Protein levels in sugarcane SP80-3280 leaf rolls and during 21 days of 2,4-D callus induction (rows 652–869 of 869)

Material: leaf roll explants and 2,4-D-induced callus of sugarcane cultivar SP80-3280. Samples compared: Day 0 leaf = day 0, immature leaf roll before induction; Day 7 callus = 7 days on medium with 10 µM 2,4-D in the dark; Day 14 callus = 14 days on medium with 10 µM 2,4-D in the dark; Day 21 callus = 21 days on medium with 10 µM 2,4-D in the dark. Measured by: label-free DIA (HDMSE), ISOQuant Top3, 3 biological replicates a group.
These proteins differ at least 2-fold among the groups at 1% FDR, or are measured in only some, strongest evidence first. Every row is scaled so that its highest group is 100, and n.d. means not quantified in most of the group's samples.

Id,Description,Day 0 leaf,Day 7 callus,Day 14 callus,Day 21 callus
Sspon.06G0014000-2B,protein transport protein Sec24-like CEF,40,100,100,81
Sspon.08G0024530-1B,OB-fold nucleic acid binding domain containing protein,100,49,46,39
Sspon.06G0027390-1P,mRNA splicing factor1,42,74,92,100
Sspon.05G0013470-1A,"transketolase, chloroplastic-like",100,80,99,45
Sspon.06G0020430-2C,"Proline--tRNA ligase, cytoplasmic",46,77,75,100
Sspon.04G0025250-1B,glutathionine S-transferase,n.d.,28,42,100
Sspon.01G0028580-1A,upstream activation factor subunit UAF30,100,55,49,38
Sspon.07G0020390-3D,disease resistance protein RGA2-like isoform X1,56,100,47,49
Sspon.01G0014180-1P,beta-expansin 1a precursor,28,94,100,90
Sspon.04G0011210-3C,SAM domain family protein,100,61,47,43
Sspon.03G0019150-1A,eukaryotic translation initiation factor 3 subunit A,45,92,93,100
Sspon.08G0013100-1P,IQ calmodulin-binding motif family protein,29,48,38,100
Sspon.03G0028270-1B,selenium-binding protein 2-like,95,100,57,29
Sspon.06G0013850-2B,SKP1-like protein 1,40,85,86,100
Sspon.03G0028790-1B,Linoleate 9S-lipoxygenase 2,29,76,100,98
Sspon.07G0000200-1A,V-type proton ATPase subunit C,33,30,39,100
Sspon.06G0032670-1C,zerumbone synthase-like,n.d.,42,95,100
Sspon.03G0034520-1T,putative L-cysteine desulfhydrase 1,100,58,48,36
Sspon.03G0012910-1A,"carbamoyl-phosphate synthase large chain, chloroplastic",46,93,100,73
Sspon.07G0025210-3D,ER membrane protein complex subunit 1,100,77,72,41
Sspon.07G0017060-1A,2-isopropylmalate synthase A-like,39,70,85,100
Sspon.08G0011560-1A,peptidyl-prolyl cis-trans isomerase CYP40,36,63,70,100
Sspon.06G0003910-1P,proteasome subunit alpha type-7-B,100,82,69,43
Sspon.05G0014950-2B,"Pyruvate dehydrogenase E1 component subunit alpha-3, chloroplastic",100,66,32,36
Sspon.04G0032390-2D,eukaryotic translation initiation factor 2A isoform X1,36,100,80,39
Sspon.06G0003500-1A,ubiquitin family protein,43,74,95,100
Sspon.04G0008040-2P,phenylalanine ammonia-lyase,100,70,42,42
Sspon.03G0001350-1A,Fructokinase-1,38,65,64,100
Sspon.03G0003410-1A,ruvB-like protein 1,42,61,73,100
Sspon.04G0010390-4P,"probable L-ascorbate peroxidase 7, chloroplastic",69,100,82,31
Sspon.04G0021320-4D,catalase isozyme 3,46,38,50,100
Sspon.01G0029600-1A,"ferredoxin--NADP reductase, root isozyme, chloroplastic",45,100,88,n.d.
Sspon.01G0022790-2B,DEK domain-containing chromatin associated protein,100,65,42,58
Sspon.07G0002670-1P,guanine nucleotide-binding protein subunit beta-like protein A,38,85,100,54
Sspon.08G0006320-1A,phospholipase D alpha 2,100,61,49,33
Sspon.06G0002680-1A,sulfite oxidase,47,100,95,39
Sspon.02G0009630-1A,"probable 6-phosphogluconolactonase 4, chloroplastic",100,51,42,61
Sspon.01G0025930-3C,beta-glucosidase 7,100,57,53,40
Sspon.04G0028200-2C,cyclase-like protein 1 isoform X1,46,42,59,100
Sspon.08G0012040-2B,lysM domain-containing GPI-anchored protein LYP6-like,100,73,42,42
Sspon.08G0023270-1B,"pleckstrin homology domain containing, family A",46,98,100,94
Sspon.02G0001870-3C,Protein transport protein SEC31 homolog B,43,87,91,100
Sspon.06G0004130-2C,protein-L-isoaspartate O-methyltransferase 1-like isoform X2,100,42,38,44
Sspon.04G0002660-1P,"mitochondrial phosphate carrier protein 3, mitochondrial-like",100,74,54,48
Sspon.08G0011900-4D,triacylglycerol lipase OBL1-like,100,74,54,48
Sspon.01G0020930-2B,"NAD-dependent malic enzyme 59 kDa isoform, mitochondrial",100,48,43,49
Sspon.01G0009280-1A,"fumarate hydratase 1, mitochondrial-like",100,74,66,39
Sspon.02G0051760-1C,ABC transporter F family member 4,100,88,88,41
Sspon.04G0000320-1A,probable mediator of RNA polymerase II transcription subunit 36b,43,82,100,81
Sspon.04G0013370-1A,ubiquitin-conjugating enzyme E2 variant 1C,40,100,78,54
Sspon.08G0013780-1A,proteasome subunit alpha type-4-2,100,90,64,40
Sspon.08G0009050-1A,"ADP,ATP carrier protein, mitochondrial",41,77,85,100
Sspon.07G0011900-2B,"transketolase, chloroplastic",46,100,100,93
Sspon.05G0003730-2C,60S ribosomal protein L23a,100,98,95,40
Sspon.05G0020120-1A,Cytochrome b-c1 complex subunit 9,91,100,86,34
Sspon.03G0006890-1A,ATP-dependent 6-phosphofructokinase 6-like,38,47,100,n.d.
Sspon.06G0010370-4P,adenylate kinase 4,100,60,58,46
Sspon.08G0011080-2B,Protein BOBBER 1,100,92,70,32
Sspon.01G0019170-1A,nucleolin 2-like,36,84,67,100
Sspon.03G0029970-1P,vegetative incompatibility protein HET-E-1-like,49,100,80,76
Sspon.02G0001870-2P,Protein transport protein SEC31 homolog B,46,64,78,100
Sspon.08G0012290-1A,40S ribosomal protein S17-4,100,98,91,40
Sspon.04G0014710-2B,protein phosphatase 1 regulatory subunit pprA,100,64,62,43
Sspon.05G0010080-3C,PLAT domain-containing protein 3-like,100,46,43,52
Sspon.04G0018380-1A,phosphatase 2C 59,100,51,43,60
Sspon.04G0011260-1A,"acetyl-coenzyme A synthetase, chloroplastic/glyoxysomal",43,84,100,97
Sspon.06G0004460-1A,Dihydroxy-acid dehydratase chloroplastic,50,66,81,100
Sspon.01G0027500-1A,cyclase-associated protein 1,77,100,79,36
Sspon.07G0024170-2C,"Protein RETICULATA-RELATED 4, chloroplastic",100,49,50,84
Sspon.02G0013930-1A,"heat shock 70 kDa protein, mitochondrial",85,41,91,100
Sspon.04G0015600-3D,26S proteasome regulatory subunit S10B homolog B,58,100,63,47
Sspon.02G0002580-2B,tol-Pal system protein TolB-like,39,100,76,54
Sspon.07G0003280-2B,mitochondrial outer membrane protein porin 2-like,100,68,57,47
Sspon.01G0051400-2D,brefeldin A-inhibited guanine nucleotide-exchange protein 2,100,48,35,38
Sspon.04G0021730-2C,nicotinate N-methyltransferase 1-like,41,50,100,74
Sspon.05G0006590-3C,salutaridine reductase-like,63,100,61,33
Sspon.01G0022700-1A,60S ribosomal protein L10-3,100,66,77,36
Sspon.02G0045710-1B,phospholipase d alpha 1,41,63,100,83
Sspon.05G0007380-1A,Grx_C2.2 - glutaredoxin subgroup I,100,40,46,84
Sspon.03G0016970-2B,"peroxiredoxin-2F, mitochondrial",100,49,54,51
Sspon.05G0013190-1A,eukaryotic translation initiation factor 3 subunit H,45,86,100,73
Sspon.08G0011020-1A,"probable fructokinase-6, chloroplastic",100,52,57,46
Sspon.04G0014420-2P,peroxidase P7-like,n.d.,50,35,100
Sspon.01G0019380-1A,"NADPH-dependent aldehyde reductase-like protein, chloroplastic",n.d.,100,61,39
Sspon.02G0032270-2C,"malate dehydrogenase, glyoxysomal",88,100,70,39
Sspon.04G0019890-4D,putative arginine/serine-rich splicing factor,67,100,46,n.d.
Sspon.06G0004000-3C,probable 26S proteasome non-ATPase regulatory subunit 3,45,56,66,100
Sspon.01G0025100-1A,deoxyuridine 5'-triphosphate nucleotidohydrolase,100,62,44,n.d.
Sspon.06G0000530-1A,"heat shock protein 90-5, chloroplastic-like",100,82,42,n.d.
Sspon.07G0000980-1A,Cysteine--tRNA ligase 1 cytoplasmic,50,84,80,100
Sspon.02G0015350-4D,alpha-amylase type A isozyme,n.d.,37,68,100
Sspon.04G0000020-1A,thioredoxin reductase NTRB,100,69,77,47
Sspon.03G0011060-3C,Integrase catalytic core,100,74,45,52
Sspon.07G0012250-1P,Arginine--tRNA ligase chloroplastic/mitochondrial,46,69,77,100
Sspon.08G0006940-2C,serine/threonine-protein phosphatase PP2A-1 catalytic subunit,38,46,66,100
Sspon.07G0017060-2P,2-isopropylmalate synthase A,44,86,88,100
Sspon.01G0029110-1P,"succinate dehydrogenase [ubiquinone] flavoprotein subunit, mitochondrial",n.d.,48,71,100
Sspon.06G0011180-1A,Aldolase superfamily protein,100,58,54,49
Sspon.07G0007540-3C,40S ribosomal protein S12,37,65,100,76
Sspon.05G0021880-2D,Molybdopterin biosynthesis protein CNX1,46,73,89,100
Sspon.02G0011690-2B,eukaryotic translation initiation factor 3 subunit C,50,86,89,100
Sspon.06G0010530-1A,"valine--tRNA ligase, mitochondrial 1",47,75,72,100
Sspon.02G0012750-2B,Coatomer subunit zeta-2,100,54,51,45
Sspon.02G0022460-2P,40S ribosomal protein S2-3,47,56,78,100
Sspon.03G0017690-2B,T-complex protein 1 subunit beta,41,81,87,100
Sspon.07G0033930-1C,E3 ubiquitin-protein ligase UPL1,44,54,74,100
Sspon.02G0007660-1A,Serine carboxypeptidase-like,68,46,59,100
Sspon.01G0049940-1B,DEAD-box ATP-dependent RNA helicase 12,n.d.,45,59,100
Sspon.03G0035610-1B,transmembrane protein 214-A,47,71,75,100
Sspon.05G0005770-2B,T-complex protein 1 subunit alpha,47,62,69,100
Sspon.01G0047190-1B,40S ribosomal protein S19,100,69,57,46
Sspon.01G0047810-2D,"probable acylpyruvase FAHD2, mitochondrial isoform X2",49,61,81,100
Sspon.03G0031160-2C,3-hydroxyisobutyryl-CoA hydrolase-like protein 5,45,100,64,49
Sspon.03G0030530-2D,40S ribosomal protein SA-like,n.d.,48,100,n.d.
Sspon.02G0042210-1B,Ubiquitin carboxyl-terminal hydrolase 13,43,49,66,100
Sspon.05G0006640-1A,salutaridine reductase-like,43,100,53,58
Sspon.06G0018940-2C,Linoleate 9S-lipoxygenase 2,38,71,100,70
Sspon.02G0005820-2C,probable proteasome inhibitor,47,55,77,100
Sspon.03G0009080-1A,Glutamate synthase 1,100,48,47,96
Sspon.07G0027200-1B,enoyl-[acyl-carrier-protein] reductase,100,53,41,63
Sspon.07G0003890-1A,mitochondrial-processing peptidase subunit alpha-like,100,51,46,45
Sspon.08G0011550-3T,12-oxophytodienoate reductase 1-like,n.d.,100,47,38
Sspon.01G0037240-3D,40S ribosomal protein S20-2-like,100,66,49,54
Sspon.03G0008560-2B,DNA repair helicase XPB1,41,100,91,73
Sspon.06G0006290-3D,betaine aldehyde dehydrogenase 2,100,47,62,56
Sspon.01G0047800-1B,calreticulin-like,100,44,60,77
Sspon.02G0038250-2C,"probable endo-1,3(4)-beta-glucanase ARB_01444",43,67,89,100
Sspon.07G0027520-2P,root cap protein 1 precursor,n.d.,n.d.,48,100
Sspon.07G0013010-4D,cullin-1,47,69,87,100
Sspon.01G0044460-3D,cytochrome b5,44,79,52,100
Sspon.03G0001320-1A,60S ribosomal protein L5-1,90,86,100,37
Sspon.03G0014720-3C,protein disulfide isomerase-like 2-2,59,100,99,48
Sspon.04G0016490-1A,glycine-rich protein 2,46,59,69,100
Sspon.03G0013410-2B,ubiquitin carboxyl-terminal hydrolase 6,46,100,70,46
Sspon.07G0004190-1A,Ras-related protein Rab7,46,75,67,100
Sspon.06G0014050-2B,DNA replication licensing factor MCM2,47,78,83,100
Sspon.05G0029850-1B,"ribulose bisphosphate carboxylase small chain, chloroplastic",100,88,72,40
Sspon.01G0029600-2P,"ferredoxin--NADP reductase, embryo isozyme, chloroplastic",100,88,41,n.d.
Sspon.02G0047490-2D,ruvB-like 2,41,54,86,100
Sspon.03G0025190-1A,OB-fold nucleic acid binding domain containing protein,100,95,73,45
Sspon.06G0008490-1A,putative glucose-6-phosphate 1-epimerase,100,72,72,45
Sspon.02G0026680-3C,eukaryotic translation initiation factor 3 subunit I,99,100,81,48
Sspon.01G0034020-2D,beta-galactosidase 6,44,72,60,100
Sspon.01G0042010-1P,"probable NADH dehydrogenase [ubiquinone] 1 alpha subcomplex subunit 5, mitochondrial",100,48,55,n.d.
Sspon.01G0036530-1P,ABC transporter E family member 2,47,95,79,100
Sspon.07G0011420-1A,"NADP-dependent malic enzyme, chloroplastic",n.d.,100,81,47
Sspon.02G0011960-1A,Complex of Hsp90 N-terminal and Sgt1 CS domain,52,100,n.d.,n.d.
Sspon.08G0007650-3C,ras-related protein RIC2,100,59,51,50
Sspon.01G0013400-1A,probable glutathione S-transferase GSTU6,40,99,100,65
Sspon.03G0027150-2C,chitinase CLP-like,n.d.,40,100,65
Sspon.05G0007780-3D,eukaryotic translation initiation factor-like,49,100,91,86
Sspon.04G0007720-1P,ATP-dependent Clp protease proteolytic subunit,95,100,85,49
Sspon.01G0051030-1P,"omega-amidase, chloroplastic",100,76,72,43
Sspon.03G0024540-2B,reticulon-like protein B1,75,100,51,42
Sspon.03G0017970-2B,Monocopper oxidase-like protein SKU5,100,93,n.d.,53
Sspon.08G0016530-2B,Serine/threonine-protein phosphatase 2A 65 kDa regulatory subunit A beta isoform,49,92,100,94
Sspon.01G0048650-1B,Glutamate dehydrogenase,53,42,69,100
Sspon.03G0021200-1A,pyruvate decarboxylase 1-like,48,88,100,63
Sspon.06G0004840-4P,patatin-like protein 2,46,76,100,98
Sspon.03G0038400-1C,cytochrome b5,100,51,49,57
Sspon.02G0037150-2C,Alanine--tRNA ligase,44,42,56,100
Sspon.08G0001270-2B,endoplasmin homolog,n.d.,n.d.,55,100
Sspon.08G0000830-1A,catalase,45,69,84,100
Sspon.05G0001300-1A,cysteine protease 1 precursor,70,44,57,100
Sspon.02G0045790-2C,Retrovirus-related Pol polyprotein LINE-1,45,98,92,100
Sspon.04G0003870-4D,formin-like protein 16,100,79,70,47
Sspon.06G0004210-1P,60S ribosomal protein L10a,100,76,88,45
Sspon.04G0018430-2B,eukaryotic translation initiation factor 5,42,100,84,45
Sspon.07G0000910-2B,hypothetical protein BDA96_09G201700,57,47,48,100
Sspon.02G0046580-2D,xylose isomerase,89,47,62,100
Sspon.03G0028970-1B,probable pectinesterase/pectinesterase inhibitor 51,100,63,58,49
Sspon.04G0002700-1A,importin subunit beta-1,49,83,77,100
Sspon.03G0015020-1A,peroxidase 5-like,47,67,77,100
Sspon.03G0001620-2B,signal recognition particle subunit SRP72,43,67,75,100
Sspon.02G0040450-1B,"prohibitin-2, mitochondrial-like",100,92,49,n.d.
Sspon.01G0014960-1A,eukaryotic translation initiation factor 3 subunit B-like,80,100,79,49
Sspon.01G0033080-1A,histone H2A-like,100,78,83,46
Sspon.04G0025040-1P,"prohibitin-3, mitochondrial-like",44,78,79,100
Sspon.02G0027210-1A,40S ribosomal protein S6,47,48,94,100
Sspon.06G0009970-3D,putative glucose-6-phosphate translocator,49,91,94,100
Sspon.07G0027630-2D,cytochrome b5,49,92,82,100
Sspon.05G0039820-1D,ribose-5-phosphate isomerase,49,100,86,58
Sspon.07G0013140-1A,glutathione S-transferase 4,n.d.,55,96,100
Sspon.04G0002120-1A,subtilisin-like protease SBT1.4,100,78,72,47
Sspon.01G0009690-1A,nuclear cap-binding protein subunit 1,48,84,86,100
Sspon.03G0039740-1C,uricase-2,55,47,61,100
Sspon.03G0002250-1A,60S ribosomal protein L10a,100,84,91,46
Sspon.01G0031190-1A,leucine aminopeptidase,47,80,100,91
Sspon.02G0005080-1P,eukaryotic translation initiation factor 2 gamma subunit,50,64,71,100
Sspon.02G0001050-1A,Cationic peroxidase 1,82,88,100,50
Sspon.02G0003020-1A,40S ribosomal protein S9-2-like,100,88,91,48
Sspon.05G0015490-1A,Aconitate hydratase 3 mitochondrial,100,82,59,49
Sspon.08G0011710-2C,"alternative NAD(P)H-ubiquinone oxidoreductase C1, chloroplastic/mitochondrial isoform X1",100,50,50,52
Sspon.01G0036990-1B,"translocase of chloroplast 34, chloroplastic",50,56,60,100
Sspon.02G0052170-1C,"succinate dehydrogenase [ubiquinone] flavoprotein subunit, mitochondrial-like isoform X1",n.d.,95,100,54
Sspon.03G0008800-3C,"ATP synthase subunit beta, mitochondrial-like",100,62,78,n.d.
Sspon.05G0017040-1A,Chitinase 2,n.d.,54,100,90
Sspon.07G0013160-2B,sulfite oxidase-like,n.d.,61,100,100
Sspon.06G0007580-3C,pyrophosphate--fructose 6-phosphate 1-phosphotransferase subunit alpha-like,n.d.,80,67,100
Sspon.05G0025080-2D,Bowman-Birk type bran trypsin inhibitor,n.d.,100,44,44
Sspon.05G0036460-1C,peroxidase 4-like isoform X3,n.d.,93,68,100
Sspon.05G0022560-2D,pathogenesis-related protein 1,n.d.,100,87,64
Sspon.05G0002180-2C,"D-3-phosphoglycerate dehydrogenase 3, chloroplastic-like",n.d.,66,100,69
Sspon.01G0009220-3C,peroxidase 2,n.d.,100,69,81
Sspon.01G0013410-2P,probable glutathione S-transferase GSTU6,n.d.,90,100,70
Sspon.02G0034650-1B,zeamatin-like protein,n.d.,90,100,65
Sspon.02G0026790-1A,xylanase inhibitor protein 1-like,n.d.,76,81,100
Sspon.03G0037780-1C,cationic peroxidase SPC4-like,n.d.,100,96,78
Sspon.06G0027590-1P,basic 7S globulin,n.d.,86,97,100
Sspon.06G0004300-1A,"monodehydroascorbate reductase 4, cytosolic",n.d.,88,84,100
Sspon.02G0031860-1A,5-methyltetrahydropteroyltriglutamate--homocysteine methyltransferase 1,100,n.d.,n.d.,n.d.
Sspon.02G0004530-4D,succinate--CoA ligase,100,n.d.,n.d.,n.d.
Sspon.08G0011480-4D,blue copper protein,100,n.d.,n.d.,n.d.
Sspon.03G0024570-2B,ras-related protein Rab7,100,n.d.,n.d.,n.d.
Sspon.07G0025940-1B,Fasciclin-like arabinogalactan protein 11,100,n.d.,n.d.,n.d.
Sspon.01G0021090-3C,monocopper oxidase-like protein SKU5,100,n.d.,n.d.,n.d.
Sspon.08G0023250-1B,Histone H2A/H2B/H3,n.d.,n.d.,100,n.d.
Sspon.01G0012920-3D,Guanosine nucleotide diphosphate dissociation inhibitor,100,n.d.,n.d.,n.d.